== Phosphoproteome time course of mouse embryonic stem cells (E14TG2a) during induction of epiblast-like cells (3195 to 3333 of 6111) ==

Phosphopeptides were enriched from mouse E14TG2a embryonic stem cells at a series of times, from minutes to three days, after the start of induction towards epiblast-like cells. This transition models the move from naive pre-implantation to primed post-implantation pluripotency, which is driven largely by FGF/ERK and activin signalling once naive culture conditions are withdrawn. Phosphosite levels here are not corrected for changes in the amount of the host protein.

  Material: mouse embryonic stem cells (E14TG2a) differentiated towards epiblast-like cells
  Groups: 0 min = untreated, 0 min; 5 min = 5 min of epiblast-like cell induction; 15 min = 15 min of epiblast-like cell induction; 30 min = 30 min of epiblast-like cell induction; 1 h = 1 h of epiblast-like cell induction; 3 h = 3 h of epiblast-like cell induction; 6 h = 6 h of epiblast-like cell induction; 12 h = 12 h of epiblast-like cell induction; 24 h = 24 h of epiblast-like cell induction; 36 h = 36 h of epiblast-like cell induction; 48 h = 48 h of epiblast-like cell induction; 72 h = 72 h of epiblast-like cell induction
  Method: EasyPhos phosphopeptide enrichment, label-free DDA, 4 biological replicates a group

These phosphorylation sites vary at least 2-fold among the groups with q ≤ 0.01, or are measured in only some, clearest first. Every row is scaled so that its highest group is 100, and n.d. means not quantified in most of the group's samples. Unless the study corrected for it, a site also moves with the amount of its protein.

symbol	residue	accession	description	0 min	5 min	15 min	30 min	1 h	3 h	6 h	12 h	24 h	36 h	48 h	72 h
Sec16a	S558	E9QAT4	Protein transport protein Sec16A	n.d.	67	100	65	65	20	n.d.	n.d.	n.d.	n.d.	n.d.	n.d.
Fnbp1	S299	Q80TY0	Formin-binding protein 1	78	97	100	50	58	12	45	45	43	28	21	n.d.
Racgap1	S601 and/or T602	Q9WVM1	Rac GTPase-activating protein 1	60	51	58	n.d.	40	48	64	47	87	94	85	100
Atg16l1	S287	Q8C0J2	Autophagy-related protein 16-1	36	100	92	97	49	33	32	38	27	63	14	24
Fam76b	S148	Q80XP8	Protein FAM76B	20	15	39	24	26	62	83	39	100	79	91	40
Zbtb33	T186 and/or S188	Q8BN78	Transcriptional regulator Kaiso	n.d.	n.d.	n.d.	n.d.	n.d.	n.d.	26	74	100	80	n.d.	43
Hps4	S482	Q99KG7	BLOC-3 complex member HPS4	28	44	58	65	100	84	66	39	35	44	39	50
Wdr44	S563	Q6NVE8	WD repeat-containing protein 44	41	39	36	60	73	80	100	87	90	53	37	24
Dmtn	S96	Q9WV69	Dematin	n.d.	100	74	73	73	57	28	35	48	32	n.d.	n.d.
Zdhhc5	S390	Q8VDZ4	Palmitoyltransferase ZDHHC5	25	99	100	56	57	38	31	n.d.	n.d.	32	n.d.	n.d.
Qser1	S595	A0A338P6K9	Glutamine and serine-rich protein 1	27	32	n.d.	32	n.d.	25	24	35	61	n.d.	100	n.d.
Birc6	S2976	O88738	Baculoviral IAP repeat-containing protein 6	n.d.	92	100	67	60	n.d.	n.d.	n.d.	n.d.	27	27	n.d.
Srrm2	S1339	Q8BTI8	Serine/arginine repetitive matrix protein 2	62	90	100	90	89	79	53	38	40	46	59	55
Tjp1	S1411	P39447	Tight junction protein ZO-1	n.d.	24	25	n.d.	16	23	47	n.d.	52	100	94	84
Rbm44	S291	Q3V089	RNA-binding protein 44	n.d.	n.d.	12	17	19	28	44	61	68	100	68	23
Mex3d	T566	E9PUA0	RNA-binding protein MEX3D	21	15	18	15	48	46	46	27	13	17	48	100
Nucks1	S19	Q80XU3	Nuclear ubiquitous casein and cyclin-dependent kinase substrate 1	55	75	100	100	82	92	51	40	82	45	14	44
Myo18a	S2039	Q9JMH9	Unconventional myosin-XVIIIa	100	77	77	73	69	90	75	86	80	56	36	49
Cenpe	S2426	Q6RT24	Centromere-associated protein E	92	100	53	34	14	17	25	32	40	50	n.d.	29
Klf13	S288	Q9JJZ6	Krueppel-like factor 13	91	48	29	22	30	22	27	22	32	100	45	18
Tp53bp1	S525	P70399	TP53-binding protein 1	n.d.	22	n.d.	26	n.d.	n.d.	n.d.	n.d.	18	46	100	79
Hmgxb4	S505	Q80Y32	High mobility group protein 2-like 1	50	38	36	38	25	27	36	46	54	74	100	59
Chd4	S1530	Q6PDQ2	Chromodomain-helicase-DNA-binding protein 4	50	43	43	36	28	35	58	70	64	81	100	57
Tab3	S103	Q571K4	TGF-beta-activated kinase 1 and MAP3K7-binding protein 3	77	100	67	11	16	n.d.	n.d.	n.d.	7	n.d.	10	12
Kbtbd11	S70	Q8BNW9	Kelch repeat and BTB domain-containing protein 11	100	86	86	88	78	67	52	n.d.	16	47	19	33
Mastl	S545	Q8C0P0	Serine/threonine-protein kinase greatwall	48	40	32	42	34	38	32	46	59	100	55	56
Eps8	T628	Q08509	Epidermal growth factor receptor kinase substrate 8	n.d.	91	n.d.	100	n.d.	23	n.d.	20	23	n.d.	n.d.	n.d.
Mki67	T1243	E9PVX6	Proliferation marker protein Ki-67	31	41	47	32	49	66	87	45	74	89	49	100
Ctage5	S671	H3BKH2	cTAGE family member 5	56	97	83	100	73	56	50	44	40	46	38	38
Mcmbp	S167	Q8R3C0	Mini-chromosome maintenance complex-binding protein	n.d.	84	97	100	100	59	n.d.	n.d.	n.d.	29	51	37
Rhbdf2	S83	Q80WQ6	Inactive rhomboid protein 2	45	94	100	45	32	n.d.	n.d.	n.d.	n.d.	n.d.	20	20
Ticrr	S1180	Q8BQ33	Treslin	100	84	74	54	75	77	87	86	54	43	35	42
Trerf1	S490	Q8BXJ2	Transcriptional-regulating factor 1	20	55	44	37	44	52	55	76	91	81	98	100
Lad1	S39	P57016	Ladinin-1	n.d.	100	93	51	21	n.d.	n.d.	n.d.	n.d.	n.d.	n.d.	n.d.
Nanog	S43	Q80Z64-2	Homeobox protein NANOG	100	44	26	36	33	29	62	17	n.d.	n.d.	8	15
Rps6kb1	S394	Q8BSK8	Ribosomal protein S6 kinase beta-1	n.d.	13	14	35	38	77	100	39	34	88	80	28
Arhgap21	S478	Q6DFV3	Rho GTPase-activating protein 21	n.d.	63	72	100	67	39	35	25	47	40	n.d.	n.d.
Sun2	S12	Q8BJS4	SUN domain-containing protein 2	n.d.	70	100	82	42	n.d.	n.d.	14	n.d.	n.d.	n.d.	n.d.
Cct8	S537	P42932	T-complex protein 1 subunit theta	37	27	32	29	31	22	19	29	29	45	50	100
Ppp1r12a	T694	Q9DBR7	Protein phosphatase 1 regulatory subunit 12A	62	100	74	62	62	62	55	51	41	34	40	42
Mtss1	S322	Q8R1S4	Protein MTSS 1	39	100	52	39	28	11	5	5	6	31	n.d.	n.d.
Arhgef11	T1463	E9Q0A3	Rho guanine nucleotide exchange factor 11	n.d.	100	41	24	19	6	n.d.	n.d.	n.d.	n.d.	n.d.	n.d.
Hic2	S166	Q9JLZ6	Hypermethylated in cancer 2 protein	n.d.	100	78	43	21	n.d.	n.d.	n.d.	n.d.	n.d.	n.d.	n.d.
Mast2	S201	E9Q1Q1	Microtubule-associated serine/threonine-protein kinase 2	n.d.	96	89	85	100	43	25	n.d.	19	30	n.d.	n.d.
Tmcc3	S46	Q8R310	Transmembrane and coiled-coil domain protein 3	17	n.d.	n.d.	n.d.	n.d.	n.d.	42	45	57	36	60	100
Mtcl2	S1163	E1U8D0	Microtubule cross-linking factor 2	n.d.	n.d.	n.d.	n.d.	n.d.	n.d.	16	n.d.	n.d.	51	65	100
Fryl	S1958	F8VQ05	FRY like transcription coactivator	56	81	100	64	41	29	29	16	15	18	n.d.	n.d.
Irf2bp2	T375	E9Q1P8	Interferon regulatory factor 2-binding protein 2	73	100	74	46	47	20	14	n.d.	13	20	n.d.	n.d.
Npm1	S252	Q61937	Nucleophosmin	39	32	57	25	37	58	100	28	45	70	40	54
Ccnyl1	S94	D3YUJ3	Cyclin-Y-like protein 1	28	24	n.d.	74	57	53	57	100	43	41	n.d.	24
Tmpo	T210	Q61029	Lamina-associated polypeptide 2, isoforms beta/delta/epsilon/gamma	n.d.	49	100	20	42	48	73	53	75	53	29	40
Bacc1	T160	Q9DCT6	BPTF-associated chromatin complex component 1	60	35	47	27	36	53	35	36	100	97	55	82
Svil	S960	Q8K4L3	Supervillin	100	91	98	74	61	50	40	18	42	61	34	24
Rbmxl2	S212	Q9DAE2		60	81	82	79	86	97	88	100	95	98	81	34
Akap12	S1355	Q9WTQ5	A-kinase anchor protein 12	48	46	35	46	53	50	69	80	100	77	84	75
Utp18	S115	Q5SSI6	U3 small nucleolar RNA-associated protein 18 homolog	61	32	40	21	22	26	26	32	44	22	71	100
Tarbp2	S141	P97473	RISC-loading complex subunit TARBP2	32	26	33	40	42	35	43	41	75	100	80	81
Zdhhc5	S429	Q8VDZ4	Palmitoyltransferase ZDHHC5	n.d.	30	13	18	16	31	100	59	28	78	24	12
Mtmr4	S629	Q91XS1	Phosphatidylinositol-3,5-bisphosphate 3-phosphatase MTMR4	34	n.d.	10	n.d.	42	26	n.d.	75	41	100	44	59
Mlf2	S237	Q99KX1	Myeloid leukemia factor 2	83	46	46	32	43	55	64	64	88	100	72	66
Srsf11	S219	F6RDI8	Serine and arginine-rich splicing factor 11	36	41	100	53	55	43	n.d.	n.d.	15	14	22	23
Apc	S1859 and/or S1862	Q61315	Adenomatous polyposis coli protein	100	25	n.d.	n.d.	n.d.	37	26	24	n.d.	14	n.d.	n.d.
Eif4ebp1	T69	Q60876	Eukaryotic translation initiation factor 4E-binding protein 1	25	42	54	52	76	100	97	89	74	71	86	48
Sfswap	S829	Q3USH5	Splicing factor, suppressor of white-apricot homolog	65	49	62	47	32	57	92	91	75	94	100	63
Znf106	T477	O88466	Zinc finger protein 106	32	94	100	38	41	26	39	33	38	56	31	38
Shroom3	S1044	Q9QXN0	Protein Shroom3	n.d.	100	86	n.d.	38	n.d.	n.d.	n.d.	n.d.	29	n.d.	n.d.
Nhsl3	T160	A2A7S8	NHS-like protein 3	36	93	74	100	78	76	63	71	52	n.d.	15	n.d.
Cnnm4	S684	Q69ZF7	Metal transporter CNNM4	42	72	80	100	80	59	31	36	26	25	40	78
Ticrr	S1064	Q8BQ33	Treslin	65	87	79	85	81	100	89	73	62	47	37	40
Kif4	S816	P33174	Chromosome-associated kinesin KIF4	84	13	29	51	53	46	88	89	94	81	79	100
Gapvd1	S566 and/or S569	Q6PAR5	GTPase-activating protein and VPS9 domain-containing protein 1	n.d.	n.d.	32	86	100	46	31	57	57	71	85	87
Fgd1	S714	P52734	FYVE, RhoGEF and PH domain-containing protein 1	37	68	100	77	91	71	45	42	38	29	35	34
Nolc1	T594	E9Q5C9	Nucleolar and coiled-body phosphoprotein 1	40	33	39	44	37	50	45	48	54	100	95	88
Map9	S257	Q3TRR0	Microtubule-associated protein 9	26	59	67	85	100	72	58	57	41	50	51	75
Mia3	T1726 and/or S1729	Q8BI84	Transport and Golgi organization protein 1 homolog	49	23	19	34	41	37	65	100	56	n.d.	n.d.	n.d.
Pip4p2	T22	Q9CZX7	Type 2 phosphatidylinositol 4,5-bisphosphate 4-phosphatase	15	52	47	48	41	35	39	56	100	67	30	53
Ppp1r12a	S693	Q9DBR7	Protein phosphatase 1 regulatory subunit 12A	30	100	86	66	46	33	38	34	28	31	26	52
Arhgef11	S590	E9Q0A3	Rho guanine nucleotide exchange factor 11	64	100	99	97	96	78	37	53	40	44	51	70
Tk1	S2	P04184	Thymidine kinase, cytosolic	100	n.d.	n.d.	n.d.	n.d.	n.d.	15	26	34	32	32	n.d.
Bora	S336	Q8BS90	Protein aurora borealis	31	43	40	53	38	40	54	77	100	97	50	29
Gapvd1	S902	Q6PAR5	GTPase-activating protein and VPS9 domain-containing protein 1	21	34	33	61	51	48	43	49	46	57	71	100
Cenpc	S673	P49452	Centromere protein C	45	30	43	20	24	46	71	26	60	100	66	65
Lsm11	S21	Q8BUV6	U7 snRNA-associated Sm-like protein LSm11	24	56	58	60	67	46	36	39	17	21	70	100
Tcof1	S414	O08784	Treacle protein	36	n.d.	n.d.	n.d.	n.d.	100	58	n.d.	n.d.	n.d.	12	25
Foxo1	S319	Q9R1E0	Forkhead box protein O1	n.d.	14	n.d.	n.d.	n.d.	n.d.	81	100	86	96	100	53
Synrg	S974	Q5SV85	Synergin gamma	100	93	60	75	45	43	37	54	n.d.	22	n.d.	n.d.
Sash1	S500	P59808	SAM and SH3 domain-containing protein 1	58	52	30	48	44	58	83	98	100	88	51	44
Hirip3	S80	Q8BLH7	HIRA-interacting protein 3	25	59	62	69	60	59	37	51	50	100	79	57
Gak	S809	Q99KY4	Cyclin-G-associated kinase	55	44	52	73	87	95	97	100	99	97	64	44
Kif21b	S1217	Q9QXL1	Kinesin-like protein KIF21B	n.d.	n.d.	n.d.	n.d.	n.d.	16	n.d.	n.d.	n.d.	n.d.	n.d.	100
Rsf1	S364	E9Q4Y2		n.d.	15	23	n.d.	n.d.	n.d.	n.d.	n.d.	n.d.	n.d.	100	64
Rreb1	S537	Q3UH06	Ras-responsive element-binding protein 1	97	97	100	42	24	n.d.	n.d.	n.d.	n.d.	n.d.	n.d.	n.d.
Sipa1l1	S1410	Q8C0T5	Signal-induced proliferation-associated 1-like protein 1	100	62	40	38	29	34	44	78	74	42	49	83
Lmo7	S982	E9PYF4	LIM domain only 7	n.d.	46	54	68	100	37	22	22	56	22	n.d.	n.d.
Ehmt2	S465	Q9Z148	Histone-lysine N-methyltransferase EHMT2	23	22	35	40	30	30	n.d.	31	57	42	85	100
Atp7a	S1423 and/or S1426	Q64430	Copper-transporting ATPase 1	n.d.	n.d.	51	100	60	48	30	n.d.	12	n.d.	24	n.d.
Crtc2	S86	Q3U182	CREB-regulated transcription coactivator 2	n.d.	54	58	89	100	61	49	30	38	46	23	31
E2f8	S429	Q58FA4	Transcription factor E2F8	39	40	36	31	32	43	42	67	100	84	92	86
Gmip	S436	Q6PGG2	GEM-interacting protein	33	31	28	45	32	30	23	27	42	32	55	100
Celsr1	S2776	O35161	Cadherin EGF LAG seven-pass G-type receptor 1	75	48	48	91	78	100	96	76	35	17	26	48
Racgap1	S590	Q9WVM1	Rac GTPase-activating protein 1	81	47	33	34	n.d.	n.d.	48	46	77	91	100	94
Ssrp1	S657	Q08943	FACT complex subunit SSRP1	43	79	64	38	22	29	24	26	60	83	100	70
Chd8	S555	Q09XV5	Chromodomain-helicase-DNA-binding protein 8	45	39	n.d.	n.d.	20	47	64	100	71	61	45	67
Rps6kb1	T412	Q8BSK8	Ribosomal protein S6 kinase beta-1	n.d.	11	12	19	47	66	73	94	n.d.	100	68	17
Anln	S131	Q8K298	Anillin	47	22	n.d.	42	69	50	79	81	98	100	94	79
Sh3bp4	T118	Q921I6	SH3 domain-binding protein 4	13	n.d.	14	39	43	31	50	100	77	31	34	36
Fam169a	S523	Q5XG69	Soluble lamin-associated protein of 75 kDa	23	28	40	52	51	33	36	40	57	74	100	38
Pou2f1	S365	P25425	POU domain protein	51	97	100	79	58	40	48	40	62	54	43	33
Dock6	S1258 and/or S1262	E9QPN7	Dedicator of cytokinesis protein 6	n.d.	n.d.	100	77	31	n.d.	n.d.	n.d.	n.d.	19	n.d.	n.d.
Zmynd8	S448	A2A484	Zinc finger, MYND-type containing 8	21	24	28	37	30	25	25	35	24	50	85	100
Tacc2	S714	Q9JJG0	Transforming acidic coiled-coil-containing protein 2	97	96	87	90	100	71	86	25	61	24	38	47
Myo10	S967	F8VQB6	Unconventional myosin-X	75	74	83	81	100	62	42	48	38	54	43	29
Skt	T470	A2AQ25	Sickle tail protein	20	39	48	51	37	43	54	92	100	81	45	28
Orc1	S376	Q9Z1N2	Origin recognition complex subunit 1	86	75	71	22	40	39	71	50	90	100	86	72
Shroom3	S969	Q9QXN0	Protein Shroom3	33	34	26	46	40	47	46	67	100	77	37	35
Zfp57	S181	Q8C6P8	Zinc finger protein 57	n.d.	24	20	n.d.	n.d.	100	94	92	50	n.d.	n.d.	n.d.
Lrch4	S21	Q921G6	Leucine-rich repeat and calponin homology domain-containing protein 4	18	49	46	47	83	94	100	63	86	45	41	59
Limk2	S293	O54785	LIM domain kinase 2	21	79	100	81	100	88	44	35	30	22	48	93
Rps6ka6	S409 and/or S414	Q7TPS0	Ribosomal protein S6 kinase	28	17	26	24	34	38	31	43	74	100	94	68
Sash1	S1020	P59808	SAM and SH3 domain-containing protein 1	n.d.	82	80	100	57	39	24	16	22	46	24	26
Cd2ap	S86	Q9JLQ0	CD2-associated protein	n.d.	21	n.d.	100	46	46	35	46	25	n.d.	48	34
Ticrr	S1353	Q8BQ33	Treslin	93	38	94	n.d.	n.d.	73	100	66	27	19	15	45
Git1	S370	Q68FF6	ARF GTPase-activating protein GIT1	n.d.	8	29	n.d.	46	56	79	87	100	n.d.	46	n.d.
Tle4	S269	Q62441	Transducin-like enhancer protein 4	24	27	24	30	35	33	43	53	71	89	100	37
Gab1	S649	Q9QYY0	GRB2-associated-binding protein 1	100	44	40	45	29	23	34	78	64	97	75	25
Brca2	S2048	P97929	Breast cancer type 2 susceptibility protein homolog	67	92	100	70	76	37	25	31	34	37	32	26
Fgd4	S702	Q91ZT5	FYVE, RhoGEF and PH domain-containing protein 4	n.d.	n.d.	31	38	73	100	96	n.d.	n.d.	36	35	23
Edc4	S745	Q3UJB9	Enhancer of mRNA-decapping protein 4	70	76	95	100	72	65	55	53	42	34	27	45
Nccrp1	T42 and/or S43	G3X9C2	F-box only protein 50	n.d.	42	55	85	100	33	n.d.	n.d.	13	n.d.	n.d.	n.d.
Arhgef26	S221	D3YYY8	Rho guanine nucleotide exchange factor 26	29	93	82	100	66	40	n.d.	n.d.	n.d.	28	n.d.	n.d.
Smg8	S895	Q8VE18	Nonsense-mediated mRNA decay factor SMG8	n.d.	20	n.d.	n.d.	n.d.	n.d.	n.d.	n.d.	n.d.	49	86	100
Arhgap32	S952	Q811P8	Rho GTPase-activating protein 32	64	43	38	40	41	58	61	100	96	58	57	34
Csde1	S116	Q91W50	Cold shock domain-containing protein E1	32	49	64	60	63	62	41	34	42	100	53	24
Apc	S2473	Q61315	Adenomatous polyposis coli protein	100	50	56	54	53	45	38	22	29	27	25	24
Tp53bp1	S82	P70399	TP53-binding protein 1	72	49	57	64	52	40	34	33	34	44	84	100
Hectd1	S1576	Q69ZR2	E3 ubiquitin-protein ligase HECTD1	73	57	43	36	33	47	62	100	64	43	44	27
Shroom3	S1109 and/or S1129	Q9QXN0	Protein Shroom3	n.d.	100	74	84	74	39	n.d.	72	55	39	n.d.	20
Mast3	S1217 and/or S1229	Q3U214	Microtubule-associated serine/threonine-protein kinase 3	100	16	n.d.	19	n.d.	45	55	55	50	n.d.	38	n.d.
Pdzd4	S459	Q9QY39	PDZ domain-containing protein 4	n.d.	n.d.	n.d.	n.d.	n.d.	n.d.	n.d.	18	64	100	33	51